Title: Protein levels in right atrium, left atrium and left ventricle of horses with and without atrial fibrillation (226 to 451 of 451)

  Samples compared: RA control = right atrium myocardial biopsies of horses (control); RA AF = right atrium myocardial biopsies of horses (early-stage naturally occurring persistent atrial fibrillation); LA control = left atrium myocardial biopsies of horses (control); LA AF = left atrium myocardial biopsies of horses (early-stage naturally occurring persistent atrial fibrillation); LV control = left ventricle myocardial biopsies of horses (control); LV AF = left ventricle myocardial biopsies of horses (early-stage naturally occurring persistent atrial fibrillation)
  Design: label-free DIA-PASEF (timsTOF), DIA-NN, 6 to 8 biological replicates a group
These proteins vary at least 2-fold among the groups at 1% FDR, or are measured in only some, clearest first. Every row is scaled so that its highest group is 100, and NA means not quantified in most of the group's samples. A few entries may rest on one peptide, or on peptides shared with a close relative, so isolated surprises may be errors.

Gene name	Protein	RA control	RA AF	LA control	LA AF	LV control	LV AF
IDH2	Isocitrate dehydrogenase	58	52	56	48	99	100
LOC100630758	Isoform of A0A9L0S3W6, Cytochrome c oxidase subunit 7B	29	59	30	83	31	100
S100A13	Isoform of F6YZ13, S100 calcium binding protein A13	96	95	100	96	47	48
MPST	Isoform of A0A9L0RW88, Sulfurtransferase	50	32	60	44	100	96
ANXA2	Isoform of A0A9L0RJG1, Annexin	84	100	88	90	65	49
ANXA1	Annexin A1	87	100	74	82	59	46
LOC100059285	Tubulin alpha chain	100	97	85	60	63	36
SPRYD4	SPRY domain containing 4	92	68	64	46	100	91
LDHB	L-lactate dehydrogenase	47	61	46	62	97	100
PCYT2	Isoform of F6QCD9, ethanolamine-phosphate cytidylyltransferase	48	46	42	49	67	100
LOC100059239	C4a anaphylatoxin	100	99	65	72	33	40
PLCD1	Phosphoinositide phospholipase C	88	100	92	87	46	49
NCL	Isoform of F6X3K0, Nucleolin	91	100	98	90	69	48
SNCG	Isoform of A0A9L0TEJ9, Synuclein gamma	100	80	81	65	42	44
NCALD	Neurocalcin delta	93	100	51	88	36	45
CFB	Complement C2	93	100	70	68	46	48
FUOM	Fucose mutarotase	59	72	58	100	34	35
INHCA	Isoform of A0A5F5PPA5, Transferrin	94	100	79	83	49	53
HDHD5	Haloacid dehalogenase like hydrolase domain containing 5	52	47	46	42	88	100
TF	Serotransferrin	83	100	72	73	49	44
THEM4	Thioesterase superfamily member 4	55	35	100	63	59	63
MYOM1	Isoform of A0A9L0SLX0, Myomesin 1	100	58	81	50	64	44
CHCHD2	Isoform of F7DBR8, Coiled-coil-helix-coiled-coil-helix domain containing 2	100	86	70	56	51	29
ME1	Isoform of A0A3Q2LP79, Malic enzyme 1	47	75	53	67	97	100
TAGLN2	Transgelin	84	100	68	81	60	43
CP	Ceruloplasmin	81	100	62	74	38	55
ITPR3	Isoform of A0A3Q2LBD5, Inositol 1,4,5-trisphosphate receptor	100	NA	49	NA	91	25
TRA2A	Transformer 2 alpha homolog	64	100	64	70	36	48
NT5C3A	Isoform of F6U9S9, 5'-nucleotidase, cytosolic IIIA	78	59	100	72	42	44
LOC100053137	Tricarboxylate transport protein, mitochondrial	68	100	98	91	32	45
PPP1R1A	Protein phosphatase 1 regulatory inhibitor subunit 1A	73	43	60	35	100	39
ITIH1	Inter-alpha-trypsin inhibitor heavy chain 1	100	84	90	71	55	40
APOA4	Isoform of F6RZ27, Apolipoprotein E	53	85	59	100	29	39
FADD	FAS-associated death domain protein	100	73	30	26	50	NA
BLTP3A	UHRF1 binding protein 1	100	43	43	36	NA	NA
REXO2	RNA exonuclease 2	100	98	69	58	39	32
OLA1	Isoform of A0A9L0RQ09, Obg like ATPase 1	39	34	47	61	57	100
PCOLCE	Procollagen C-endopeptidase enhancer	77	88	43	100	32	25
ALB	Albumin	86	100	68	72	51	50
PTGIS	Prostaglandin I2 synthase	54	78	66	100	NA	28
ADD1	Isoform of A0A3Q2H191, Adducin 1	100	94	81	81	46	45
RNH1	Ribonuclease inhibitor	87	88	74	100	37	58
RTN3	Isoform of A0A9L0SDJ3, Reticulon	43	61	68	100	35	65
MAPKAPK3	MAPK activated protein kinase 3	38	43	48	78	69	100
GLA	Isoform of A0A9L0SJG7, Galactosidase alpha	70	60	100	30	NA	NA
PRDM5	Isoform of A0A9L0S215, Zinc finger protein	83	40	86	31	100	53
SLC44A2	Isoform of F7BBA7, Choline transporter-like protein	83	100	71	91	48	36
AZGP1	Alpha-2-glycoprotein 1, zinc-binding	86	100	67	63	44	48
MCFD2	Isoform of F7DNX7, Multiple coagulation factor deficiency 2, ER cargo receptor complex subunit	49	79	46	86	52	100
SERPINA3	Isoform of F6ZLR1, Serpin family A member 3	87	100	70	72	41	49
F13A1	Coagulation factor XIII A chain	100	84	82	79	55	43
RPL5	Ribosomal protein L5	84	65	100	70	64	38
TANGO2	Isoform of H9GZU4, Transport and golgi organization 2 homolog	52	58	49	48	71	100
IL1RAP	Isoform of F7ASE1, Interleukin 1 receptor accessory protein	99	100	91	61	53	38
FETUB	Isoform of F6RRV1, Fetuin B	100	72	94	64	41	33
TMA7	Translation machinery associated 7 homolog	88	38	69	36	100	66
PROZ	Protein Z, vitamin K dependent plasma glycoprotein	100	94	53	68	41	34
S100A10	Isoform of A0A9L0TBL5, S100 calcium binding protein A10	99	77	100	48	80	39
ACOX3	Acyl-coenzyme A oxidase	62	59	49	50	87	100
VTN	Vitronectin	97	88	100	76	48	36
PODN	Isoform of A0A9L0TSA6, Podocan	65	35	100	90	NA	NA
ERP29	Endoplasmic reticulum protein 29	100	96	67	62	63	37
FAHD1	Fumarylacetoacetate hydrolase domain containing 1	77	61	57	45	100	92
RACK1	Small ribosomal subunit protein RACK1	94	100	81	86	87	45
OBSCN	Isoform of A0A9L0SKN7, Obscurin, cytoskeletal calmodulin and titin-interacting RhoGEF	56	42	66	56	100	75
FBXO40	Isoform of A0A3Q2KYL7, F-box protein 40	36	35	32	51	100	98
CBR4	Carbonyl reductase 4	69	49	70	47	98	100
ARPC5	Isoform of F7B570, Actin-related protein 2/3 complex subunit 5	94	99	100	96	39	50
FBLN2	Fibulin 2	66	100	65	79	42	42
CKAP4	Cytoskeleton associated protein 4	98	100	88	65	36	52
HIBADH	Isoform of F6XXT9, 3-hydroxyisobutyrate dehydrogenase	62	59	64	48	100	98
MAP1A	Microtubule associated protein 1A	80	99	61	100	48	42
CSTA	Cystatin A	NA	NA	NA	NA	53	100
FTL	Ferritin light chain	52	46	45	49	86	100
TUBA8	Isoform of A0A9L0TPD4, Tubulin alpha 8	47	53	44	51	100	80
MYBPC3	Myosin binding protein C3	53	50	54	48	100	79
PALM	Isoform of A0A5F5Q334, Paralemmin	100	67	66	52	52	34
APOC3	Apolipoprotein C-III	83	70	100	69	44	30
P38029	Alpha-1-antiproteinase 2	75	100	72	74	35	48
C1QBP	Complement component 1 Q subcomponent-binding protein, mitochondrial	42	60	49	75	56	100
LOC100050685	Carboxylic ester hydrolase	87	100	69	85	41	39
C7	Isoform of A0A9L0TLN0, Complement C7	84	100	64	62	43	40
GNB4	Isoform of A0A9L0R977, G protein subunit beta 4	80	100	72	98	42	50
HSPD1	Heat shock protein family D (Hsp60) member 1	58	47	80	59	100	90
COX7A2	Cytochrome c oxidase subunit 7A2	34	63	39	100	66	95
NUDT16	Isoform of A0A9L0TS77, Nudix hydrolase 16	65	55	59	49	100	86
PGM1	Isoform of F6X8Q2, Phosphoglucomutase 1	52	48	61	56	80	100
EWSR1	Isoform of F7B7Z9, EWS RNA binding protein 1	100	92	77	76	62	39
EHD2	Isoform of A0A9L0RQ67, EH domain containing 2	53	40	100	75	77	68
FMN1	Formin 1	74	54	60	41	100	90
ENO3	Isoform of F7C959, Enolase 3	46	54	57	45	100	78
PAFAH1B2	Platelet activating factor acetylhydrolase 1b catalytic subunit 2	96	100	75	73	48	47
POSTN	Isoform of F6Y0G5, Periostin	71	73	41	100	36	31
SAE1	Isoform of A0A3Q2HCA3, SUMO1 activating enzyme subunit 1	79	100	70	86	38	48
ACAD8	Isoform of F6ZTZ5, Acyl-CoA dehydrogenase family member 8	61	48	68	46	100	88
CARS2	Isoform of A0A5F5PX68, cysteine--tRNA ligase	68	53	62	44	100	72
SH3KBP1	SH3 domain containing kinase binding protein 1	50	46	47	53	100	72
LRG1	Leucine rich alpha-2-glycoprotein 1	98	100	76	83	55	47
TRA2B	Transformer 2 beta homolog	84	100	73	78	53	49
HNRNPA0	Heterogeneous nuclear ribonucleoprotein A0	66	100	54	80	46	52
ACTR1B	Isoform of A0A3Q2GZP6, Actin related protein 1B	100	68	100	76	65	44
TATDN3	Isoform of A0A9L0RI01, TatD DNase domain containing 3	51	59	61	44	83	100
SPINK5	Serine peptidase inhibitor Kazal type 5	37	59	33	41	49	100
AASDHPPT	L-aminoadipate-semialdehyde dehydrogenase-phosphopantetheinyl transferase	38	41	59	84	48	100
TECPR1	Isoform of A0A9L0RPP0, Tectonin beta-propeller repeat containing 1	60	NA	68	32	100	57
IVNS1ABP	Influenza virus NS1A binding protein	52	NA	59	36	63	100
CACNA1S	Isoform of A0A9L0TDV1, Calcium voltage-gated channel subunit alpha1 S	39	44	44	39	100	96
KLKB1	Isoform of A0A5F5PM23, Kallikrein B1	100	84	NA	41	NA	NA
HMOX2	heme oxygenase (biliverdin-producing)	43	82	71	91	65	100
A0A5F5PSP3	Isoform of A0A9L0SDG9, Ig-like domain-containing protein	99	100	61	74	34	51
CPB2	Isoform of A0A5F5PLV2, Carboxypeptidase B2	83	100	68	73	51	48
MARCKS	Isoform of A0A3Q2I5K2, Myristoylated alanine rich protein kinase C substrate	85	100	69	80	43	43
PPL	Isoform of F7DK11, Periplakin	97	88	100	84	57	45
PRSS53	Isoform of F6PZD1, vitamin-K-epoxide reductase (warfarin-sensitive)	37	91	49	100	NA	83
LTBP1	Isoform of F6W6E8, Latent transforming growth factor beta binding protein 1	41	41	49	50	73	100
EPHX2	Epoxide hydrolase 2	61	48	74	50	100	82
MCAM	Isoform of F6QTC2, Melanoma cell adhesion molecule	94	100	69	70	48	49
PSME4	Proteasome activator subunit 4	42	57	41	67	58	100
ETFRF1	Electron transfer flavoprotein regulatory factor 1	46	62	48	68	100	92
COL6A1	Collagen type VI alpha 1 chain	57	72	99	100	49	48
PHKA1	Phosphorylase b kinase regulatory subunit	75	92	68	100	48	65
RPL31	Isoform of F6YC23, Large ribosomal subunit protein eL31	72	45	100	63	69	39
EHD1	EH domain containing 1	49	41	89	97	92	100
FBLN5	Fibulin 5	74	87	61	100	37	61
BCAM	Isoform of A0A9L0SUV9, Basal cell adhesion molecule	86	70	100	64	76	48
HACL1	Isoform of F6WII8, 2-hydroxyacyl-CoA lyase 1	69	70	65	39	87	100
CAVIN1	Caveolae associated protein 1	65	75	100	85	66	45
TUBB	Isoform of F7E0H3, Tubulin beta class I	100	79	99	66	83	42
IGFBP7	Insulin like growth factor binding protein 7	96	100	55	55	42	37
DDAH2	dimethylargininase	85	100	71	78	55	45
A0A5F5PFM7	Isoform of A0A5F5PTR6, Ig-like domain-containing protein	100	92	54	64	42	46
GCSH	Glycine cleavage system protein H	53	48	56	45	100	71
ACYP2	Acylphosphatase-2	66	63	62	49	100	83
HMBS	Isoform of A0A3Q2H2I1, hydroxymethylbilane synthase	52	41	71	82	71	100
PPP1CC	Isoform of F7AYW3, Protein phosphatase 1 catalytic subunit gamma	64	60	49	46	100	63
NQO2	N-ribosyldihydronicotinamide:quinone reductase 2	76	100	88	89	56	48
NPM1	Isoform of F6X9D3, Nucleophosmin 1	81	100	56	86	57	36
HADHB	Isoform of A0A9L0RW11, Hydroxyacyl-CoA dehydrogenase trifunctional multienzyme complex subunit beta	50	50	53	71	74	100
HSP90AA1	Heat shock protein HSP 90-alpha	50	43	79	100	71	100
BGN	Biglycan	86	100	88	80	44	53
NDUFAB1	Isoform of A0A9L0T3S8, NADH:ubiquinone oxidoreductase subunit AB1	47	75	55	84	80	100
CAMK2B	Isoform of A0A3Q2I7U5, calcium/calmodulin-dependent protein kinase	61	37	41	41	100	96
SET	SET nuclear proto-oncogene	100	81	94	78	67	48
A0A3Q2I4Y7	Uncharacterized protein	67	46	76	44	100	75
RUVBL1	Isoform of A0A9L0RH46, RuvB-like helicase	57	45	100	88	89	96
CALM1	Isoform of A0A9L0T6M4, Calmodulin 2	71	100	59	79	48	63
ACTN4	Isoform of A0A3Q2GVL2, Actinin alpha 4	69	82	70	100	56	39
AMBP	Protein AMBP	86	100	80	73	49	44
TBC1D31	Isoform of F6RDC5, TBC1 domain family member 31	100	92	NA	38	71	59
GNAO1	Isoform of A0A3Q2LGA4, G protein subunit alpha o1	78	99	100	87	72	45
PRAM1	PML-RARA regulated adaptor molecule 1	78	76	100	93	NA	47
SGTA	Isoform of A0A9L0RBH6, Small glutamine rich tetratricopeptide repeat co-chaperone alpha	65	49	71	72	99	100
PGPEP1	Pyroglutamyl-peptidase I	57	47	NA	NA	100	83
RPL10A	Ribosomal protein L10a	65	73	73	100	39	52
CRYAB	Crystallin alpha B	70	100	65	84	93	42
SCP2	Sterol carrier protein 2	58	59	50	51	77	100
PRDX3	Isoform of F6Z7J2, Peroxiredoxin 3	91	72	94	60	100	46
CKM	creatine kinase	61	57	55	48	100	79
RPL26	Isoform of A0A9L0TE82, Uncharacterized protein	77	97	80	100	52	44
RPS10	Isoform of A0A9L0SJ19, Ribosomal protein S10	39	49	56	100	59	76
AAMDC	Isoform of A0A9L0TDY1, Adiposis associated Mth938 domain containing	66	51	67	44	100	95
NELL2	Isoform of A0A3Q2I2D6, Neural EGFL like 2	55	42	68	58	100	96
ECHS1	Isoform of A0A9L0TSX4, Enoyl-CoA hydratase, short chain 1	64	47	54	54	76	100
SF3B3	Splicing factor 3b subunit 3	100	86	74	80	46	59
MRPS7	Mitochondrial ribosomal protein S7	42	56	59	100	51	92
HADHA	Isoform of F6TVY8, Hydroxyacyl-CoA dehydrogenase trifunctional multienzyme complex subunit alpha	52	47	57	64	79	100
TBCA	Isoform of F6XV30, Tubulin-specific chaperone A	71	61	59	50	100	63
RADX	RPA1 related single stranded DNA binding protein, X-linked	96	100	NA	58	47	NA
LIPT2	Putative lipoyltransferase 2, mitochondrial	67	67	69	46	100	78
CYP11A1	Cholesterol side-chain cleavage enzyme, mitochondrial	75	50	57	41	100	79
GNB1	G protein subunit beta 1	80	100	77	85	55	48
NHLRC2	Isoform of A0A9L0QZZ4, NHL repeat containing 2	100	40	80	95	44	67
CCDC66	Coiled-coil domain containing 66	NA	65	46	NA	82	100
ARFGAP1	ADP ribosylation factor GTPase activating protein 1	60	100	66	75	NA	40
INMT	Isoform of A0A9L0S862, Indolethylamine N-methyltransferase	94	100	61	41	NA	NA
HYDIN	Isoform of A0A9L0TEC1, HYDIN axonemal central pair apparatus protein	55	46	73	65	94	100
COL6A2	Collagen type VI alpha 2 chain	59	65	89	100	50	48
TUBB2B	Tubulin beta chain	100	95	78	71	49	45
TCAP	Titin-cap	100	75	92	65	52	45
GUSB	Isoform of F7CWM6, Glucuronidase beta	74	100	56	69	42	52
LAMP1	Isoform of A0A9L0TAL9, Lysosomal associated membrane protein 1	75	100	59	79	51	50
PSMB6	Proteasome subunit beta	82	100	71	59	67	47
SRSF6	Serine and arginine rich splicing factor 6	95	88	87	100	46	50
DHRS11	Isoform of A0A9L0SVC9, Dehydrogenase/reductase 11	74	55	75	50	100	82
DAP	Death associated protein	100	97	69	60	61	46
ITIH2	Inter-alpha-trypsin inhibitor heavy chain 2	97	100	71	66	51	49
SLC25A4	Solute carrier family 25 member 4	43	47	50	73	69	100
LDB3	LIM domain binding 3	77	47	69	56	100	91
C1H15orf40	Homer scaffold protein 2	43	48	54	66	88	100
RPS14	Ribosomal protein S14	47	42	100	90	80	66
CLTC	Clathrin heavy chain	44	58	71	100	63	71
S100A1	Isoform of F6UNB9, Uncharacterized protein	83	100	99	73	45	46
SLC9B2	Isoform of A0A9L0T2D2, Solute carrier family 9 member B2	82	54	71	45	100	47
PLOD3	procollagen-lysine 5-dioxygenase	60	100	42	80	83	61
LOC100146833	aldehyde oxidase	61	100	53	45	64	58
ADD3	Isoform of A0A9L0T0N0, Adducin 3	100	99	82	99	45	61
RPS21	40S ribosomal protein S21	100	84	67	64	77	49
COL14A1	Collagen type XIV alpha 1 chain	72	100	83	77	45	47
TFG	Isoform of F6UN76, Trafficking from ER to golgi regulator	73	48	100	81	91	67
MRPS11	Isoform of A0A9L0RR50, Mitochondrial ribosomal protein S11	47	53	70	100	61	91
OXCT1	3-oxoacid CoA-transferase	61	56	55	48	91	100
PRKAG1	Isoform of F6ZS28, Protein kinase AMP-activated non-catalytic subunit gamma 1	46	55	60	100	44	93
LRPPRC	Isoform of F6YN63, Leucine rich pentatricopeptide repeat containing	44	45	84	84	69	100
MCAT	Malonyl-CoA-acyl carrier protein transacylase	64	100	85	91	66	45
TBCE	Isoform of A0A9L0RU95, Tubulin folding cofactor E	100	85	48	65	48	69
CORO6	Isoform of A0A9L0SJM1, Coronin	74	75	75	48	100	83
SYNPO2L	Isoform of F7DZH1, Synaptopodin 2 like	57	47	63	61	100	80
RPL22	Ribosomal protein L22	78	98	86	100	60	48
PTPRM	Isoform of A0A3Q2GYC1, protein-tyrosine-phosphatase	45	86	45	83	79	100
COMTD1	Isoform of A0A9L0RNK8, Catechol-O-methyltransferase domain containing 1	46	70	67	87	81	100
PGAM1	Isoform of F7DQS6, Phosphoglycerate mutase 1	100	77	93	76	61	49
GNB2	Isoform of F6WQ61, G protein subunit beta 2	68	100	63	68	57	49
STARD10	Isoform of F6TUB9, StAR related lipid transfer domain containing 10	61	63	68	100	52	49
TMEM205	Isoform of F7CLB0, Transmembrane protein 205	47	46	87	65	58	100
KIF5B	Kinesin family member 5B	59	48	74	79	79	100
PHKB	Isoform of F7CHY6, Phosphorylase b kinase regulatory subunit	71	70	60	100	47	47
TARS2	threonine--tRNA ligase	79	47	92	86	62	100
PKP2	Plakophilin 2	60	50	63	49	100	58
JMJD6	Isoform of A0A5F5PP77, Jumonji domain containing 6, arginine demethylase and lysine hydroxylase	74	70	59	50	100	NA
PPP2R5A	Isoform of A0A3Q2IAE4, Serine/threonine-protein phosphatase 2A 56 kDa regulatory subunit	NA	NA	NA	42	56	100
PI16	Peptidase inhibitor 16	75	100	53	48	NA	NA
NPPA	Natriuretic peptides A	44	60	100	87	NA	NA
VWA2	Isoform of A0A5F5PNB0, von Willebrand factor A domain containing 2	64	NA	100	NA	79	NA
DDX55	Isoform of A0A9L0T9R7, ATP-dependent RNA helicase	100	74	52	85	NA	NA
F6WJI6	Ig-like domain-containing protein	100	82	90	68	NA	NA
NPHP3	Isoform of A0A3Q2HF62, Nephrocystin 3	NA	100	NA	NA	NA	NA